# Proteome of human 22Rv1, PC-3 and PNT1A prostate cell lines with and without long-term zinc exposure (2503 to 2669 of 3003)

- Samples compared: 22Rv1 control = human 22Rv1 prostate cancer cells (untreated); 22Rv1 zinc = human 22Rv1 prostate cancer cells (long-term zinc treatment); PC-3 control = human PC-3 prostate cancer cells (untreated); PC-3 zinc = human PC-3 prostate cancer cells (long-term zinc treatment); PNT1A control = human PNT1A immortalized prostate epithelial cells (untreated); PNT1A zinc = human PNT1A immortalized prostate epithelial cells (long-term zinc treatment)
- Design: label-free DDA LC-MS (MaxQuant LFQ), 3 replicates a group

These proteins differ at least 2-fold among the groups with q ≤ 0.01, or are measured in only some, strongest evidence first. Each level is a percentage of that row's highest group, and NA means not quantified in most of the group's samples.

| gene | description | 22Rv1 control | 22Rv1 zinc | PC-3 control | PC-3 zinc | PNT1A control | PNT1A zinc |
| --- | --- | --- | --- | --- | --- | --- | --- |
| THUMPD3 | tRNA (guanine(6)-N(2))-methyltransferase THUMP3 | 100 | 98 | 83 | 50 | 49 | 52 |
| GFPT1 | Glutamine--fructose-6-phosphate aminotransferase [isomerizing] 1 | 75 | 100 | 56 | 89 | 46 | 47 |
| SCFD2 | Sec1 family domain-containing protein 2 | 68 | 75 | 83 | 100 | 51 | 41 |
| AAGAB | Alpha- and gamma-adaptin-binding protein p34 | 27 | 63 | 35 | 30 | 57 | 100 |
| HS1BP3 | HCLS1-binding protein 3 | 78 | 100 | 70 | 34 | 54 | 70 |
| TRIM21 | E3 ubiquitin-protein ligase TRIM21 | 34 | NA | 76 | 100 | 54 | 54 |
| SMG8 | Nonsense-mediated mRNA decay factor SMG8 | 40 | 51 | 82 | 81 | 100 | 87 |
| MTCL2 | Microtubule cross-linking factor 2 | 100 | 34 | NA | NA | 31 | 73 |
| SLC1A3 | Excitatory amino acid transporter 1 | 30 | 55 | NA | 100 | 43 | 68 |
| MRPL16 | Large ribosomal subunit protein uL16m | 93 | 100 | 50 | 40 | 67 | 78 |
| EPG5 | Ectopic P granules protein 5 homolog | 37 | 40 | 100 | 67 | 53 | 60 |
| GGCX | Vitamin K-dependent gamma-carboxylase | NA | 32 | NA | 100 | 70 | 58 |
| LLPH | Protein LLP homolog | 46 | 63 | 62 | 100 | 47 | 56 |
| CUTA | Protein CutA | 69 | 100 | 67 | 49 | 57 | 66 |
| AFG2A | ATPase family gene 2 protein homolog A | 74 | 100 | 78 | 67 | 57 | 46 |
| SMAP | Small acidic protein | 91 | 74 | 81 | 100 | 40 | 52 |
| TYSND1 | Peroxisomal leader peptide-processing protease | 39 | 38 | 65 | 100 | 35 | NA |
| NDUFA2 | NADH dehydrogenase [ubiquinone] 1 alpha subcomplex subunit 2 | 96 | 100 | 47 | 61 | 52 | 55 |
| GSTT1 | Glutathione S-transferase theta-1 | 82 | 100 | 43 | 46 | 34 | 41 |
| DGKE | Diacylglycerol kinase epsilon | 46 | 60 | 100 | 44 | 35 | 62 |
| ARMC9 | LisH domain-containing protein ARMC9 | 37 | 44 | 100 | 58 | 48 | 90 |
| MAPK3 | Mitogen-activated protein kinase 3 | 71 | 78 | 56 | 37 | 100 | 92 |
| GNA13 | Guanine nucleotide-binding protein subunit alpha-13 | 34 | 72 | 99 | 63 | 100 | 99 |
| MCAM | Cell surface glycoprotein MUC18 | NA | 22 | 100 | 76 | 73 | 36 |
| WDR3 | WD repeat-containing protein 3 | 67 | 71 | 84 | 100 | 49 | 65 |
| USP19 | Ubiquitin carboxyl-terminal hydrolase 19 | 78 | 60 | 100 | 72 | 43 | 44 |
| DYNLT1 | Dynein light chain Tctex-type 1 | 41 | 43 | 61 | 100 | 65 | 88 |
| HMGN3 | High mobility group nucleosome-binding domain-containing protein 3 | 71 | 48 | 100 | 58 | 53 | 28 |
| DYM | Dymeclin | 83 | 100 | 40 | NA | NA | 38 |
| MED14 | Mediator of RNA polymerase II transcription subunit 14 | 59 | 53 | 50 | 46 | 100 | 80 |
| ENPP4 | Bis(5'-adenosyl)-triphosphatase ENPP4 | 44 | 53 | 55 | 33 | 100 | 60 |
| CPSF3 | Cleavage and polyadenylation specificity factor subunit 3 | 49 | 54 | 63 | 57 | 80 | 100 |
| HBS1L | HBS1-like protein | 53 | 45 | 54 | 52 | 100 | 72 |
| ZPR1 | Zinc finger protein ZPR1 | 46 | 69 | 100 | 98 | 73 | 100 |
| ASPSCR1 | Tether containing UBX domain for GLUT4 | 78 | 46 | 36 | 57 | 100 | 75 |
| MRM1 | rRNA methyltransferase 1, mitochondrial | 100 | NA | NA | 33 | NA | 28 |
| SYPL1 | Synaptophysin-like protein 1 | 46 | 58 | 71 | 100 | 90 | 83 |
| MRPL41 | Large ribosomal subunit protein mL41 | 100 | 98 | 48 | 48 | 57 | 70 |
| SEC61B | Protein transport protein Sec61 subunit beta | 71 | 88 | 72 | 100 | 47 | 44 |
| YES1 | Tyrosine-protein kinase Yes | 99 | 100 | 72 | 62 | 79 | 49 |
| NKIRAS2 | NF-kappa-B inhibitor-interacting Ras-like protein 2 | 100 | 66 | 55 | 57 | 46 | 53 |
| FNBP1 | Formin-binding protein 1 | NA | 34 | 53 | NA | 100 | 74 |
| CUL1 | Cullin-1 | 53 | 48 | 76 | 100 | 85 | 82 |
| DLG3 | Disks large homolog 3 | 38 | NA | 86 | 48 | 73 | 100 |
| DCAF1 | DDB1- and CUL4-associated factor 1 | 53 | 38 | 100 | 96 | 49 | 36 |
| EIF4B | Eukaryotic translation initiation factor 4B | 79 | 68 | 68 | 100 | 61 | 47 |
| PIN1 | Peptidyl-prolyl cis-trans isomerase NIMA-interacting 1 | 69 | 63 | 100 | 49 | 58 | 59 |
| SLC67A1 | Solute carrier family 67 member A1 | 51 | 100 | 30 | 28 | NA | NA |
| TOR1AIP2 | Torsin-1A-interacting protein 2 | 45 | 41 | 42 | 41 | 100 | 88 |
| SCAMP2 | Secretory carrier-associated membrane protein 2 | 41 | 48 | 100 | 66 | 67 | 61 |
| MFF | Mitochondrial fission factor | 78 | 89 | 100 | 78 | 49 | 61 |
| UHRF2 | E3 ubiquitin-protein ligase UHRF2 | 51 | 45 | 100 | 74 | 41 | 55 |
| GLTP | Glycolipid transfer protein | 74 | 72 | 100 | 63 | NA | 36 |
| ERCC6 | Chimeric ERCC6-PGBD3 protein | 100 | NA | 36 | 40 | NA | NA |
| SORBS3 | Vinexin | 41 | 42 | 57 | 53 | 100 | 62 |
| MRPL51 | Large ribosomal subunit protein mL51 | 81 | 100 | 43 | 49 | 58 | 68 |
| NUDC | Nuclear migration protein nudC | 48 | 54 | 100 | 62 | 44 | 58 |
| MRPL28 | Large ribosomal subunit protein bL28m | 100 | 98 | 43 | 50 | 60 | 65 |
| PTRHD1 | Putative peptidyl-tRNA hydrolase PTRHD1 | 49 | 41 | 60 | 66 | 100 | 84 |
| DPY19L1 | Protein C-mannosyl-transferase DPY19L1 | NA | 48 | 65 | 42 | 80 | 100 |
| RABEP1 | Rab GTPase-binding effector protein 1 | 58 | 56 | 47 | 55 | 100 | 82 |
| MET | Hepatocyte growth factor receptor | 30 | 34 | 100 | 67 | 65 | 50 |
| PDK1 | [Pyruvate dehydrogenase (acetyl-transferring)] kinase isozyme 1, mitochondrial | 70 | 82 | 61 | 90 | 40 | 100 |
| INA | Alpha-internexin | NA | NA | 29 | 35 | 94 | 100 |
| FARP2 | FERM, ARHGEF and pleckstrin domain-containing protein 2 | 56 | 59 | 41 | NA | 79 | 100 |
| MECP2 | Methyl-CpG-binding protein 2 | 51 | 42 | 100 | 73 | 74 | 58 |
| TRIM26 | Tripartite motif-containing protein 26 | 46 | 43 | 53 | 66 | 100 | 84 |
| YRDC | Threonylcarbamoyl-AMP synthase | 100 | 79 | 68 | 61 | NA | 39 |
| PAK4 | Serine/threonine-protein kinase PAK 4 | 100 | 91 | 46 | 52 | 79 | 66 |
| TTC27 | Tetratricopeptide repeat protein 27 | 46 | 38 | 80 | 100 | 58 | 50 |
| HMG20A | High mobility group protein 20A | 47 | 64 | 62 | 58 | 100 | 99 |
| ZHX2 | Zinc fingers and homeoboxes protein 2 | 100 | 82 | NA | 65 | 38 | NA |
| TOMM40L | Mitochondrial import receptor subunit TOM40B | 88 | 100 | 79 | 98 | NA | 35 |
| CFDP1 | Craniofacial development protein 1 | 61 | 51 | 49 | 40 | 100 | 95 |
| MED15 | Mediator of RNA polymerase II transcription subunit 15 | 47 | 47 | 48 | 54 | 100 | 99 |
| PEX16 | Peroxisomal membrane protein PEX16 | 34 | 48 | 41 | 100 | NA | 33 |
| UBXN4 | UBX domain-containing protein 4 | 46 | 51 | 59 | 47 | 100 | 67 |
| ALG5 | Dolichyl-phosphate beta-glucosyltransferase | 89 | 100 | 68 | 67 | 56 | 49 |
| RPE | Ribulose-phosphate 3-epimerase | 48 | 52 | 79 | 100 | 52 | 50 |
| Q6ZSR9 | Uncharacterized protein FLJ45252 | 48 | 38 | 53 | 100 | 49 | 57 |
| LRRC42 | Leucine-rich repeat-containing protein 42 | 36 | 37 | 45 | 48 | 71 | 100 |
| GTF2A1 | Transcription initiation factor IIA subunit 1 | 100 | 80 | 55 | 42 | 82 | 69 |
| RBFOX2/RBFOX1/RBFOX3 | RNA binding protein fox-1 homolog 2 | 60 | 37 | 66 | 62 | 100 | 78 |
| MTX3 | Metaxin-3 | 98 | 100 | 52 | 41 | 73 | 40 |
| ABT1 | Activator of basal transcription 1 | 51 | 40 | 52 | 65 | 85 | 100 |
| MAP3K4 | Mitogen-activated protein kinase kinase kinase 4 | 36 | 46 | 58 | 72 | 93 | 100 |
| ASRGL1 | Isoaspartyl peptidase/L-asparaginase | 100 | 64 | 38 | NA | 46 | 72 |
| AMPD3 | AMP deaminase 3 | NA | NA | 100 | 71 | NA | 38 |
| GEMIN4 | Gem-associated protein 4 | 65 | 58 | 50 | 60 | 80 | 100 |
| OSBPL2 | Oxysterol-binding protein-related protein 2 | 53 | 43 | 92 | 100 | 82 | 82 |
| STK3 | Serine/threonine-protein kinase 3 | 76 | 72 | 42 | 59 | 100 | 81 |
| PEX11B | Peroxisomal membrane protein 11B | 100 | 78 | 38 | 46 | 45 | 46 |
| DDR1 | Epithelial discoidin domain-containing receptor 1 | 36 | 100 | NA | NA | NA | NA |
| DYNC2H1 | Cytoplasmic dynein 2 heavy chain 1 | 82 | 100 | 39 | 50 | 38 | 40 |
| BCAR1 | Breast cancer anti-estrogen resistance protein 1 | NA | NA | 100 | 55 | 42 | 42 |
| CHMP7 | Charged multivesicular body protein 7 | 78 | 100 | 66 | 38 | 79 | 96 |
| CRADD | Death domain-containing protein CRADD | 100 | 81 | 36 | 42 | NA | NA |
| PRIM1 | DNA primase small subunit | 44 | 41 | 41 | 39 | 100 | 86 |
| NLRX1 | NLR family member X1 | 100 | 86 | 72 | 86 | 46 | 55 |
| MAN1B1 | Endoplasmic reticulum mannosyl-oligosaccharide 1,2-alpha-mannosidase | 42 | 69 | 60 | 62 | 100 | 79 |
| NDUFB4 | NADH dehydrogenase [ubiquinone] 1 beta subcomplex subunit 4 | 94 | 100 | 45 | 70 | 64 | 50 |
| GLB1 | Beta-galactosidase | 90 | 100 | 75 | 76 | 49 | 82 |
| DUSP3 | Dual specificity protein phosphatase 3 | 47 | 53 | 93 | 68 | 68 | 100 |
| AKAP1 | A-kinase anchor protein 1, mitochondrial | 74 | 59 | 100 | 73 | NA | 39 |
| UBL4A | Ubiquitin-like protein 4A | 63 | 70 | 75 | 100 | 45 | 54 |
| DHX34 | Probable ATP-dependent RNA helicase DHX34 | 88 | 89 | 41 | NA | 65 | 100 |
| PIP4K2C | Phosphatidylinositol 5-phosphate 4-kinase type-2 gamma | 91 | 75 | 56 | 100 | 49 | 50 |
| NOLC1 | Nucleolar and coiled-body phosphoprotein 1 | 99 | 100 | 46 | 76 | 70 | 66 |
| TMEM230 | Transmembrane protein 230 | 52 | 42 | 89 | 100 | 70 | 54 |
| PICALM | Phosphatidylinositol-binding clathrin assembly protein | 58 | 59 | 83 | 49 | 94 | 100 |
| NDUFAF6 | NADH dehydrogenase (ubiquinone) complex I, assembly factor 6 | 53 | 64 | 97 | 100 | NA | 35 |
| PPIL2 | RING-type E3 ubiquitin-protein ligase PPIL2 | 73 | 66 | NA | 39 | 100 | 91 |
| ADAM10 | Disintegrin and metalloproteinase domain-containing protein 10 | 42 | 90 | 65 | 100 | 65 | 53 |
| RPRD2 | Regulation of nuclear pre-mRNA domain-containing protein 2 | 100 | 74 | 54 | 45 | 58 | 44 |
| LGALSL | Galectin-related protein | 85 | 100 | 38 | 51 | 52 | 59 |
| ETHE1 | Persulfide dioxygenase ETHE1, mitochondrial | 50 | 33 | 100 | 82 | 75 | 94 |
| TMEM126B | Complex I assembly factor TMEM126B, mitochondrial | 45 | 42 | 68 | 100 | NA | NA |
| PRKCA | Protein kinase C alpha type | 40 | 50 | 100 | 56 | 53 | 99 |
| GPT2 | Alanine aminotransferase 2 | 100 | 99 | 46 | 51 | 33 | 49 |
| ELAVL2/ELAVL4 | ELAV-like protein 2 | NA | 30 | 100 | 75 | 42 | NA |
| MLLT1 | Protein ENL | 53 | 39 | NA | NA | 100 | 77 |
| PRPSAP1 | Phosphoribosyl pyrophosphate synthase-associated protein 1 | 77 | 86 | 100 | 45 | 71 | 83 |
| CNOT7 | CCR4-NOT transcription complex subunit 7 | 100 | 84 | 52 | 51 | 67 | 46 |
| NT5DC1 | 5'-nucleotidase domain-containing protein 1 | 79 | 65 | 44 | 78 | 88 | 100 |
| RXRB/RXRG | Retinoic acid receptor RXR-beta | 73 | 46 | 47 | 49 | 100 | 79 |
| VPS37B | Vacuolar protein sorting-associated protein 37B | NA | NA | 87 | 100 | 37 | NA |
| TRAFD1 | TRAF-type zinc finger domain-containing protein 1 | 100 | NA | 46 | 45 | 41 | 36 |
| MED24 | Mediator of RNA polymerase II transcription subunit 24 | 67 | 60 | 52 | 49 | 100 | 86 |
| PKP4 | Plakophilin-4 | 99 | 100 | NA | 47 | 49 | 70 |
| THADA | tRNA (32-2'-O)-methyltransferase regulator THADA | 35 | 60 | 91 | 100 | 54 | 73 |
| DNMBP | Dynamin-binding protein | NA | NA | 70 | 38 | 75 | 100 |
| RAB18 | Ras-related protein Rab-18 | 53 | 100 | 58 | 60 | 39 | 50 |
| TIMELESS | Protein timeless homolog | 79 | 43 | NA | NA | 100 | 78 |
| MTHFD2 | Bifunctional methylenetetrahydrofolate dehydrogenase/cyclohydrolase, mitochondrial | 41 | 54 | 74 | 56 | 78 | 100 |
| WDR26 | WD repeat-containing protein 26 | 54 | 48 | 80 | 50 | 89 | 100 |
| RFTN1 | Raftlin | NA | NA | 37 | 55 | 64 | 100 |
| KLC3 | Kinesin light chain 3 | 70 | 59 | 37 | 100 | 35 | 41 |
| STARD3NL | STARD3 N-terminal-like protein | 100 | 85 | 46 | 52 | 39 | 38 |
| PSME4 | Proteasome activator complex subunit 4 | 34 | 39 | 94 | 100 | 66 | 88 |
| AMDHD2 | N-acetylglucosamine-6-phosphate deacetylase | 35 | 49 | 66 | NA | 78 | 100 |
| EXOC6B | Exocyst complex component 6B | 46 | 58 | 100 | 95 | 66 | 76 |
| ARFGEF2 | Brefeldin A-inhibited guanine nucleotide-exchange protein 2 | 50 | 45 | 78 | 87 | 98 | 100 |
| INTS3 | Integrator complex subunit 3 | 100 | 66 | 52 | 46 | 53 | 51 |
| CCDC22 | Coiled-coil domain-containing protein 22 | 50 | 52 | 71 | 49 | 100 | 95 |
| TECR | Very-long-chain enoyl-CoA reductase | 51 | 49 | 48 | 70 | 100 | 63 |
| RCC1L | RCC1-like G exchanging factor-like protein | 100 | 72 | 42 | 57 | 46 | 61 |
| APOBEC3G | DNA dC->dU-editing enzyme APOBEC-3G | NA | NA | 100 | NA | 40 | 93 |
| TSPYL2 | Testis-specific Y-encoded-like protein 2 | 53 | 100 | 40 | NA | NA | NA |
| NDUFA7 | NADH dehydrogenase [ubiquinone] 1 alpha subcomplex subunit 7 | 94 | 100 | 39 | 74 | 45 | 43 |
| S100A13 | Protein S100-A13 | 65 | 47 | 100 | 97 | 54 | 68 |
| FBLIM1 | Filamin-binding LIM protein 1 | 31 | 55 | 67 | 64 | 83 | 100 |
| HEXIM1 | Protein HEXIM1 | 60 | 46 | 100 | 71 | 86 | 67 |
| FLAD1 | FAD synthase | 95 | 100 | 71 | 79 | 46 | 62 |
| MCEE | Methylmalonyl-CoA epimerase, mitochondrial | 54 | 100 | 30 | 54 | NA | 35 |
| ATP6V1E1 | V-type proton ATPase subunit E 1 | 100 | 95 | 49 | 55 | 73 | 66 |
| POLR3A | DNA-directed RNA polymerase III subunit RPC1 | 100 | 97 | 95 | 90 | 45 | 51 |
| SKP2 | S-phase kinase-associated protein 2 | NA | NA | NA | NA | 100 | 38 |
| LAMP2 | Lysosome-associated membrane glycoprotein 2 | 58 | 49 | 40 | 57 | 98 | 100 |
| SV2A | Synaptic vesicle glycoprotein 2A | 100 | 55 | NA | NA | 39 | 64 |
| TBK1 | Serine/threonine-protein kinase TBK1 | 53 | 59 | 42 | 76 | 100 | 92 |
| NFU1 | NFU1 iron-sulfur cluster scaffold homolog, mitochondrial | 78 | 79 | 47 | 57 | 90 | 100 |
| FAHD2A/FAHD2B | Oxaloacetate tautomerase FAHD2A, mitochondrial | 49 | 69 | 58 | 100 | 71 | 93 |
| GNL2 | Nucleolar GTP-binding protein 2 | 42 | 57 | 100 | 85 | 57 | 55 |
| SREK1 | Splicing regulatory glutamine/lysine-rich protein 1 | 80 | 85 | 47 | 64 | 100 | 94 |
| DHX8 | ATP-dependent RNA helicase DHX8 | 62 | 49 | 46 | 42 | 75 | 100 |
| SNAP29 | Synaptosomal-associated protein 29 | 43 | 45 | 63 | 53 | 100 | 90 |
| TNRC6B | Trinucleotide repeat-containing gene 6B protein | 58 | 47 | 90 | 100 | 88 | 48 |